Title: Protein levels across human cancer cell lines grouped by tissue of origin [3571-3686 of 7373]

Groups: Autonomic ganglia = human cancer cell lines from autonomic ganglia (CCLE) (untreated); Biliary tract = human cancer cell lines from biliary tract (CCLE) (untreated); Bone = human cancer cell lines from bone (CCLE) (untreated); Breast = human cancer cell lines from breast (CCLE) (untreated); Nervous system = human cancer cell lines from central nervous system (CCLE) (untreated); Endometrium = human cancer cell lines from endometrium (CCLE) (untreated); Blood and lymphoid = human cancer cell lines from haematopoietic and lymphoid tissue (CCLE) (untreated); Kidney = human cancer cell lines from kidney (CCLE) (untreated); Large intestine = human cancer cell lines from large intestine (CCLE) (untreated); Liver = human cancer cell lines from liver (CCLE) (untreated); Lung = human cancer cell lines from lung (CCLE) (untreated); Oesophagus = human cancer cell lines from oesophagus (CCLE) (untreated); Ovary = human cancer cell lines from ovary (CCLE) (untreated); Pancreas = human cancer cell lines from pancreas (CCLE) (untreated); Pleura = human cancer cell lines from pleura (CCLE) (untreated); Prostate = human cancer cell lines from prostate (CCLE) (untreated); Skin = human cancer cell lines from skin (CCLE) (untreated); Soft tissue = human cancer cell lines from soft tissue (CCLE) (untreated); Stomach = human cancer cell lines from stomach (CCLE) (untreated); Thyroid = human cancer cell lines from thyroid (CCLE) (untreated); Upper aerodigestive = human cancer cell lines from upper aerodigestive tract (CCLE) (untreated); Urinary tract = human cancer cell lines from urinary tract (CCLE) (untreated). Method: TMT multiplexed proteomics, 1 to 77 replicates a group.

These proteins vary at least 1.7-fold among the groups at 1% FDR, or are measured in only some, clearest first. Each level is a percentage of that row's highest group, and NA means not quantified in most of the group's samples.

gene_name	protein	Autonomic ganglia	Biliary tract	Bone	Breast	Nervous system	Endometrium	Blood and lymphoid	Kidney	Large intestine	Liver	Lung	Oesophagus	Ovary	Pancreas	Pleura	Prostate	Skin	Soft tissue	Stomach	Thyroid	Upper aerodigestive	Urinary tract
ZNF609	Zinc finger protein 609	99	46	74	54	52	48	100	46	61	54	58	76	56	57	40	65	53	59	56	35	75	75
ERGIC3	Endoplasmic reticulum-Golgi intermediate compartment protein 3	53	100	48	50	56	39	30	53	36	54	52	49	50	53	53	50	42	45	45	53	56	55
ABCB8	Mitochondrial potassium channel ATP-binding subunit	18	100	30	33	53	27	28	35	34	43	35	29	36	36	24	31	46	40	40	30	43	38
DNAJC16	DnaJ homolog subfamily C member 16	47	78	53	59	88	75	39	52	54	72	69	59	78	66	54	54	62	100	57	61	68	78
MAGEA2	Melanoma-associated antigen 2	18	23	24	NA	100	NA	NA	11	NA	20	40	60	NA	NA	8	NA	42	57	30	37	NA	NA
RTL10	Protein Bop	16	NA	38	NA	NA	24	100	NA	NA	NA	NA	NA	NA	NA	25	NA	NA	31	NA	NA	NA	NA
SIAE	Sialate O-acetylesterase	13	100	27	42	42	43	20	32	54	21	33	23	35	34	27	31	33	22	38	33	21	27
ANPEP	Aminopeptidase N	100	16	11	13	20	13	21	65	13	40	15	12	23	17	62	10	12	13	15	38	15	13
PRRC2C	Protein PRRC2C	57	50	86	66	53	56	100	66	66	63	64	71	61	64	52	68	66	75	66	48	56	70
TMEM63A	Mechanosensitive cation channel TMEM63A	40	100	39	94	59	47	45	70	89	63	51	50	44	72	45	28	68	36	81	75	48	78
BANP	Protein BANP	64	51	100	63	58	87	79	48	58	61	67	79	63	67	42	60	53	60	62	34	74	82
RPS6KA1	Ribosomal protein S6 kinase alpha-1	27	60	57	63	51	58	82	74	100	42	51	56	60	55	59	71	54	56	79	61	52	49
HIBADH	3-hydroxyisobutyrate dehydrogenase, mitochondrial	61	100	52	46	69	50	35	66	59	59	61	76	50	56	45	79	59	36	55	25	60	43
ARFGEF2	Brefeldin A-inhibited guanine nucleotide-exchange protein 2	36	54	32	70	71	45	58	86	69	73	56	51	63	70	86	56	80	62	69	100	48	47
ATP6V1H	V-type proton ATPase subunit H	50	84	42	57	95	55	55	70	55	56	54	52	55	53	77	63	100	64	57	82	61	52
CLMP	CXADR-like membrane protein	NA	22	100	NA	35	10	6	NA	NA	NA	NA	NA	NA	NA	80	NA	NA	13	NA	39	NA	NA
BCOR	BCL-6 corepressor	58	53	100	55	47	67	93	34	62	54	52	64	52	49	35	100	59	46	55	31	45	53
LEMD3	Inner nuclear membrane protein Man1	43	42	51	50	41	79	42	48	48	53	53	71	48	53	41	49	41	39	53	33	100	67
HPS4	BLOC-3 complex member HPS4	55	69	69	NA	64	46	100	NA	66	53	59	40	49	67	67	47	NA	51	75	43	NA	44
MAP9	Microtubule-associated protein 9	NA	NA	86	64	48	46	17	NA	17	NA	51	35	44	61	14	100	NA	50	23	28	35	NA
ANO1		NA	NA	NA	NA	NA	NA	NA	NA	NA	NA	NA	NA	NA	NA	40	14	NA	NA	100	NA	53	NA
PMS1	PMS1 protein homolog 1	75	99	70	56	58	51	90	58	53	71	68	68	59	55	61	78	64	100	54	75	42	67
GNB4	Guanine nucleotide-binding protein subunit beta-4	46	62	100	49	70	51	38	52	33	43	48	50	63	45	54	47	49	70	33	57	48	60
BLMH	Bleomycin hydrolase	30	100	54	42	62	48	80	74	48	58	48	38	38	36	68	48	59	65	47	47	33	30
SRSF5	Serine/arginine-rich splicing factor 5	55	58	50	58	41	67	73	38	58	55	62	77	70	58	45	100	50	53	54	46	67	54
TFAM	Transcription factor A, mitochondrial	65	64	69	60	39	59	100	52	73	73	67	63	60	68	60	93	50	49	65	45	70	70
MRPS5	Small ribosomal subunit protein uS5m	42	90	63	63	70	68	39	57	69	67	67	68	71	72	94	55	68	73	62	100	82	57
CCP110	Centriolar coiled-coil protein of 110 kDa	82	NA	74	58	47	52	100	36	47	40	54	51	41	48	40	40	51	58	64	36	40	67
TUBB	Tubulin beta chain	77	48	100	72	63	59	97	85	43	57	62	49	52	43	50	71	80	63	58	65	47	67
WBP4	WW domain-binding protein 4	80	32	82	51	51	64	100	64	83	57	60	76	57	65	54	70	68	61	66	31	78	84
TXNDC15	Thioredoxin domain-containing protein 15	60	77	69	65	100	80	41	54	53	53	71	81	63	73	66	50	61	88	59	54	85	95
GTPBP1	GTP-binding protein 1	40	44	63	59	53	45	100	61	71	56	55	53	53	67	61	55	78	74	61	83	51	56
BAK1	Bcl-2 homologous antagonist/killer	64	51	55	62	63	55	35	54	42	55	60	61	63	71	61	52	55	51	47	40	100	65
ITPK1	Inositol-tetrakisphosphate 1-kinase	58	80	59	75	37	45	59	57	88	41	52	54	47	85	69	90	95	49	100	70	60	49
SAP30BP	SAP30-binding protein	88	56	67	64	53	83	100	58	67	63	66	74	67	66	55	55	56	55	67	37	75	71
MED8	Mediator of RNA polymerase II transcription subunit 8	64	58	87	61	52	67	100	44	66	59	65	78	78	70	47	68	59	64	63	40	65	79
CELF1	CUG triplet repeat, RNA binding protein 1, isoform CRA_c	85	61	100	68	67	94	51	58	58	69	72	87	79	80	62	69	54	73	68	62	83	80
PROSER2	Proline and serine-rich protein 2	37	92	78	65	23	78	28	100	47	92	42	77	74	73	44	47	34	35	76	42	90	94
ARAF	Serine/threonine-protein kinase A-Raf	37	48	48	62	52	32	60	64	54	58	54	44	51	44	89	38	55	40	54	100	40	45
RHEB	GTP-binding protein Rheb	43	51	32	52	71	41	42	100	54	47	46	31	53	47	53	36	64	43	57	54	33	42
ATXN7L3B	Ataxin-7-like protein 3B	NA	NA	57	42	23	56	100	40	42	41	46	36	44	30	44	59	46	62	50	20	24	42
ATP6V1E1	V-type proton ATPase subunit E 1	83	61	55	51	74	62	62	47	54	50	58	48	54	53	54	88	100	62	47	54	58	54
DOHH	Deoxyhypusine hydroxylase	48	40	32	49	40	43	100	56	54	44	47	40	33	35	44	57	49	49	50	43	34	46
PCF11	Pre-mRNA cleavage complex 2 protein Pcf11	44	65	95	63	54	83	100	49	72	68	74	84	84	74	48	89	64	59	69	44	65	69
PARP9	Protein mono-ADP-ribosyltransferase PARP9	27	58	35	52	48	20	32	47	35	32	29	43	43	54	27	40	38	22	41	29	100	41
KITLG	Kit ligand	NA	NA	NA	64	70	NA	NA	NA	58	NA	52	100	40	28	NA	48	29	38	37	26	76	NA
DTX2	Probable E3 ubiquitin-protein ligase DTX2	40	42	48	48	48	36	36	56	70	45	48	56	33	100	36	46	38	47	80	34	62	42
FARSA	Phenylalanine--tRNA ligase alpha subunit	68	73	65	71	73	46	97	64	86	72	73	59	66	72	98	73	82	80	69	100	55	59
ABHD16A	Phosphatidylserine lipase ABHD16A	31	73	57	89	100	66	49	65	71	76	67	62	81	87	42	62	66	65	73	61	80	73
LRP12	Low-density lipoprotein receptor-related protein 12	NA	22	39	NA	100	64	23	NA	NA	29	NA	NA	49	NA	66	NA	NA	57	24	73	46	NA
C1GALT1	Glycoprotein-N-acetylgalactosamine 3-beta-galactosyltransferase 1	57	100	32	49	74	52	29	41	53	52	49	56	39	48	66	33	49	45	57	62	75	43
ANKRD2	Ankyrin repeat domain-containing protein 2	NA	64	20	NA	22	41	18	NA	NA	31	NA	NA	63	NA	36	NA	NA	27	NA	NA	100	NA
SPTBN2	Spectrin beta chain, non-erythrocytic 2	46	100	90	87	49	61	44	58	71	77	67	68	79	85	80	99	55	62	65	35	100	50
LAMP3	Lysosome-associated membrane glycoprotein 3	NA	NA	NA	NA	NA	NA	NA	NA	NA	NA	21	37	NA	NA	37	NA	NA	NA	28	NA	100	23
TREX1	Three-prime repair exonuclease 1	34	42	83	64	100	33	96	58	63	30	55	90	72	72	37	92	65	40	53	42	70	98
NAPEPLD	N-acyl-phosphatidylethanolamine-hydrolyzing phospholipase D	NA	NA	11	NA	35	NA	18	NA	NA	NA	NA	21	NA	NA	100	67	NA	20	NA	21	NA	NA
NEK7	Serine/threonine-protein kinase Nek7	48	47	36	47	37	30	58	60	39	36	43	29	37	40	74	38	54	28	45	100	26	67
FCSK	L-fucose kinase	34	NA	31	52	60	38	60	100	81	57	52	33	46	58	63	56	50	32	64	34	46	36
SYNE3	Nesprin-3	55	70	59	46	50	29	84	27	59	60	50	32	43	58	67	29	97	58	48	100	46	61
BCAP31	B-cell receptor-associated protein 31	81	97	58	79	100	55	41	71	67	64	63	63	71	72	46	63	71	49	64	73	83	73
HNRNPA0	Heterogeneous nuclear ribonucleoprotein A0	82	42	100	54	40	90	83	39	63	66	58	73	71	55	35	84	46	69	52	36	74	79
MGAT3	Beta-1,4-mannosyl-glycoprotein 4-beta-N-acetylglucosaminyltransferase	NA	48	NA	NA	NA	31	NA	NA	100	NA	NA	NA	NA	NA	30	NA	NA	NA	NA	33	NA	29
SCML2	Sex comb on midleg-like protein 2	69	34	100	37	29	48	87	23	32	58	50	45	46	26	35	78	34	48	34	36	17	55
AOC1	Diamine oxidase [copper-containing]	12	17	14	NA	13	NA	NA	NA	100	NA	15	13	NA	NA	9	NA	NA	9	NA	NA	NA	NA
NOSTRIN	Nostrin	NA	20	NA	23	14	46	NA	NA	64	32	22	17	20	32	NA	25	NA	15	100	25	NA	NA
IST1	IST1 homolog	80	92	53	69	56	58	93	80	84	58	62	49	52	63	100	58	70	63	71	44	60	60
ANKRD40	Ankyrin repeat domain-containing protein 40	100	39	50	30	43	41	28	33	30	35	33	44	31	48	33	38	42	41	34	24	43	30
ACP6	Lysophosphatidic acid phosphatase type 6	35	86	43	47	55	75	39	39	66	54	62	60	63	87	43	100	70	27	59	64	47	43
PI3	Elafin	NA	27	8	NA	9	10	14	NA	NA	NA	13	12	17	17	18	13	14	8	9	12	100	18
MPP3	MAGUK p55 subfamily member 3	16	35	68	100	65	97	31	24	79	28	57	66	50	57	38	NA	NA	NA	NA	34	83	73
SLC25A29	Mitochondrial basic amino acids transporter	NA	29	100	80	95	95	43	31	50	58	60	52	94	49	61	84	59	77	57	97	69	77
DCLK1	Serine/threonine-protein kinase DCLK1	99	NA	34	49	57	23	20	39	25	21	30	33	24	25	100	30	63	43	18	27	27	38
ACP2	Lysosomal acid phosphatase	100	37	60	76	89	72	37	38	49	69	54	52	67	75	46	62	58	68	63	55	68	57
VPS26C	Vacuolar protein sorting-associated protein 26C	74	32	48	55	71	52	65	52	35	42	67	36	71	46	80	45	97	60	50	100	34	75
EHD4	EH domain-containing protein 4	34	28	21	36	40	23	24	54	38	36	30	28	32	39	48	26	43	25	35	100	44	35
GNA12	Guanine nucleotide-binding protein subunit alpha-12	NA	76	50	44	86	41	30	62	42	40	46	41	43	38	51	42	39	45	57	100	49	46
RPA2	Replication protein A 32 kDa subunit	70	63	75	67	66	75	100	57	67	61	71	67	64	55	45	99	66	76	65	61	43	68
YIF1B	Protein YIF1B	82	97	57	66	97	72	42	100	49	68	70	61	93	66	73	37	82	71	57	90	45	98
RPRD2	Regulation of nuclear pre-mRNA domain-containing protein 2	81	62	99	59	48	77	72	51	57	58	60	82	68	59	32	100	53	59	66	33	70	63
LRCH3	DISP complex protein LRCH3	53	45	63	61	68	66	100	61	53	60	61	67	58	54	80	63	76	73	50	73	57	66
EIF5B	Eukaryotic translation initiation factor 5B	54	48	47	59	53	46	90	71	64	61	64	57	59	53	100	46	64	70	61	71	43	47
CEACAM5	Cell adhesion molecule CEACAM5	36	26	28	30	21	25	30	21	95	27	29	28	31	71	22	29	25	28	100	20	49	24
TIA1	Cytotoxic granule associated RNA binding protein TIA1	49	36	100	46	44	57	56	28	39	36	43	43	49	36	33	46	39	70	40	36	30	45
HMBS	Porphobilinogen deaminase	100	35	55	79	55	78	100	68	90	68	76	57	64	57	72	93	70	60	77	61	37	58
GRWD1	Glutamate-rich WD repeat-containing protein 1	65	70	89	60	46	81	100	61	66	73	69	74	63	53	56	70	64	72	56	57	58	58
GMEB1	Glucocorticoid modulatory element-binding protein 1	55	33	100	57	50	76	74	44	60	49	53	68	50	53	39	60	51	49	60	43	55	65
EXO1	Exonuclease 1	76	NA	42	74	NA	NA	100	53	63	NA	67	66	83	NA	NA	NA	69	60	57	8	57	76
SEC23B	Protein transport protein Sec23B	77	47	39	93	72	65	81	100	82	57	66	62	61	61	72	98	76	45	82	75	54	60
ELMO2	Engulfment and cell motility protein 2	39	58	22	30	59	42	33	67	28	39	39	20	37	31	94	38	50	31	26	100	30	34
FNBP1L	Formin-binding protein 1-like	100	68	58	64	49	80	30	60	70	63	51	41	61	40	42	85	43	62	56	52	39	45
SEMA5A	Semaphorin-5A	NA	NA	NA	NA	NA	NA	NA	NA	NA	NA	NA	34	51	NA	NA	25	76	15	60	100	34	NA
HEPH	Hephaestin	35	NA	NA	NA	20	NA	NA	NA	100	NA	NA	NA	NA	NA	12	18	NA	24	23	50	NA	NA
SLC25A10	Mitochondrial dicarboxylate carrier	81	83	45	72	69	69	41	68	74	71	63	65	77	75	100	52	44	46	63	65	61	50
COX7A2L	Cytochrome c oxidase subunit 7A2-like, mitochondrial	25	100	31	50	44	48	26	38	39	43	46	53	57	47	61	41	40	43	41	35	55	42
EFNA1	Ephrin-A1	NA	NA	74	71	49	100	24	NA	64	NA	42	89	47	47	19	88	NA	32	61	37	64	39
TXNDC17	Thioredoxin domain-containing protein 17	42	57	26	57	36	38	100	51	54	44	46	33	31	29	39	58	51	39	64	35	38	33
HNRNPH3	Heterogeneous nuclear ribonucleoprotein H3	71	52	100	50	48	68	62	35	46	52	59	64	54	56	39	59	39	52	50	38	59	62
TTF2	Transcription termination factor 2	40	69	46	67	61	70	100	59	70	52	60	71	67	44	68	55	76	62	44	78	54	63
CNOT6L	CCR4-NOT transcription complex subunit 6-like	NA	NA	54	71	57	53	100	72	76	57	65	69	54	74	47	47	58	67	71	72	52	65
PPP2R3A	Serine/threonine-protein phosphatase 2A regulatory subunit B'' subunit alpha	58	NA	50	80	100	NA	27	87	42	40	44	58	71	NA	100	NA	52	59	56	NA	52	52
PRKACB	cAMP-dependent protein kinase catalytic subunit beta	39	51	41	66	100	43	57	72	46	56	57	40	56	52	68	84	74	61	53	73	39	51
FMN2	Formin-2	NA	NA	NA	NA	NA	14	NA	NA	NA	NA	NA	NA	NA	NA	100	NA	NA	NA	NA	NA	NA	NA
CTNNBIP1	Beta-catenin-interacting protein 1	15	19	34	48	25	56	49	33	100	37	44	54	36	50	24	47	47	58	73	18	56	47
HABP4	Intracellular hyaluronan-binding protein 4	51	39	56	29	52	37	26	60	57	55	38	30	33	31	100	39	59	67	41	64	29	51
CPSF2	Cleavage and polyadenylation specificity factor subunit 2	62	80	100	61	64	96	71	47	63	76	74	76	73	70	57	65	65	90	58	47	87	72
SLC12A9	Solute carrier family 12 member 9	36	66	58	62	100	46	44	68	59	57	52	57	52	78	49	47	89	50	56	72	62	64
EHMT2	Histone-lysine N-methyltransferase EHMT2	66	70	100	67	57	93	63	48	54	72	64	78	67	58	48	71	49	79	54	69	79	77
TRAF4	TNF receptor-associated factor 4	26	80	33	65	29	100	44	33	64	59	45	63	44	53	16	66	47	53	56	19	65	49
TDRKH	Tudor and KH domain-containing protein	37	67	33	51	47	72	35	34	40	53	60	39	58	50	34	100	36	31	31	33	36	43
WASHC4	WASH complex subunit 4	29	49	30	45	61	36	38	72	54	48	43	39	46	41	100	36	55	49	52	87	42	40
ERO1A	ERO1-like protein alpha	39	39	36	37	38	38	30	29	44	43	44	58	45	51	45	29	40	51	58	43	100	36
RUNX2	Runt-related transcription factor 2	62	24	92	47	100	25	69	55	53	38	43	55	26	47	48	15	57	44	49	51	54	62
AGR3	Anterior gradient protein 3	6	6	NA	9	5	5	NA	5	21	NA	6	6	NA	6	5	NA	NA	NA	100	NA	NA	8
GNAS	Guanine nucleotide-binding protein G(s) subunit alpha isoforms XLas	60	100	57	64	79	62	37	67	51	61	53	66	62	68	66	58	52	55	60	73	66	62
YPEL5	Protein yippee-like 5	100	61	77	71	73	82	51	55	43	60	60	71	68	65	54	67	65	62	51	62	71	71
FBXO4	F-box only protein 4	20	48	40	61	55	71	100	72	73	58	67	51	51	57	84	54	58	57	82	84	48	52